Title: Protein levels in Rhizophagus irregularis spores at 0, 24 and 48 hours after transfer to mock medium or rice root exudate

Rhizophagus irregularis is an arbuscular mycorrhizal fungus, an obligate symbiont that colonises plant roots and trades mineral nutrients for host carbon. Its spores were harvested from carrot root organ cultures, and whole-spore proteomes were measured before treatment and 24 or 48 hours after exposure to either a mock nutrient medium or medium containing rice root exudates. The available sample labels do not say which of the two treatments each later sample received, so mock and exudate samples are combined at each time point.

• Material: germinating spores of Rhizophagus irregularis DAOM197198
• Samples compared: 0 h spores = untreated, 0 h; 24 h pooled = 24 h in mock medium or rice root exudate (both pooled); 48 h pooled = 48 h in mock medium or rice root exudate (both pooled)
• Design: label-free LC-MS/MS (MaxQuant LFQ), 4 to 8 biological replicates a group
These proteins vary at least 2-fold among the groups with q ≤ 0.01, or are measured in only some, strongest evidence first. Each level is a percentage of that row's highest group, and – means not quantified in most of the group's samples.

• RIR_1046900, NAD-dependent epimerase/dehydratase [0 h spores = 2, 24 h pooled = 88, 48 h pooled = 100]
• GLOIN_2v1537159, Oxidoreductase dehydrogenase [0 h spores = 10, 24 h pooled = 62, 48 h pooled = 100]
• GLOINDRAFT_348513, Uncharacterized protein [0 h spores = 25, 24 h pooled = 100, 48 h pooled = 64]
• RIR_0752600, VWFA domain-containing protein [0 h spores = 20, 24 h pooled = 100, 48 h pooled = 70]
• GLOIN_2v1522529, Peptidase S8/S53 domain-containing protein [0 h spores = 35, 24 h pooled = 92, 48 h pooled = 100]
• GLOIN_2v1674122, Uncharacterized protein [0 h spores = 100, 24 h pooled = 68, 48 h pooled = 46]
• RIR_2584800, Stearoyl-CoA desaturase [0 h spores = 23, 24 h pooled = 100, 48 h pooled = 66]
• GLOINDRAFT_33487, Extracellular serine-rich protein [0 h spores = 45, 24 h pooled = 99, 48 h pooled = 100]
• GLOINDRAFT_347250, Uncharacterized protein [0 h spores = 100, 24 h pooled = 43, 48 h pooled = 65]
• GLOIN_2v1731397, Mismatch base pair and cruciform DNA recognition protein hmp1 [0 h spores = 39, 24 h pooled = 100, 48 h pooled = 90]
• GLOIN_2v1732731, Hsp70 family protein [0 h spores = 36, 24 h pooled = 100, 48 h pooled = 87]
• GLOIN_2v1485949, Short-chain dehydrogenase tic 32, chloroplastic isoform x2 [0 h spores = 100, 24 h pooled = 74, 48 h pooled = 41]
• GLOIN_2v1595142, NADH dehydrogenase 1 alpha subcomplex 4 [0 h spores = 37, 24 h pooled = 79, 48 h pooled = 100]
• GLOIN_2v1774392, G domain-containing protein [0 h spores = 100, 24 h pooled = 35, 48 h pooled = –]
• RIR_2912100, Patatin [0 h spores = 45, 24 h pooled = 100, 48 h pooled = 83]
• RIR_2857700, Uncharacterized protein [0 h spores = 100, 24 h pooled = 49, 48 h pooled = 51]
• RIR_0445100, E3 ubiquitin-protein ligase trip12 [0 h spores = 100, 24 h pooled = 52, 48 h pooled = 43]
• GLOIN_2v1878318, Btb/poz domain-containing protein 19-like [0 h spores = 100, 24 h pooled = 44, 48 h pooled = –]
• GLOIN_2v1671594, DUF7729 domain-containing protein [0 h spores = 49, 24 h pooled = 94, 48 h pooled = 100]
• RIR_1099800, Extracellular serine-rich protein [0 h spores = 45, 24 h pooled = 100, 48 h pooled = 89]
• RIR_2148100, Calcium binding protein caleosin [0 h spores = 45, 24 h pooled = 100, 48 h pooled = 96]
• RIR_2389800, Uncharacterized protein [0 h spores = 100, 24 h pooled = 55, 48 h pooled = 46]
• GLOIN_2v1641403, DNA helicase [0 h spores = 100, 24 h pooled = 49, 48 h pooled = 50]

Several proteins tied to lipid handling rise from 0 hours to a peak at 24 hours: stearoyl-CoA desaturase, the lipid-droplet protein caleosin and a patatin-like lipase. This fits spores beginning to remodel their stored lipid as they prepare to germinate. Each later time point mixes spores given mock medium and spores given rice exudate, so these changes cannot be split into effects of time in medium and responses to the plant.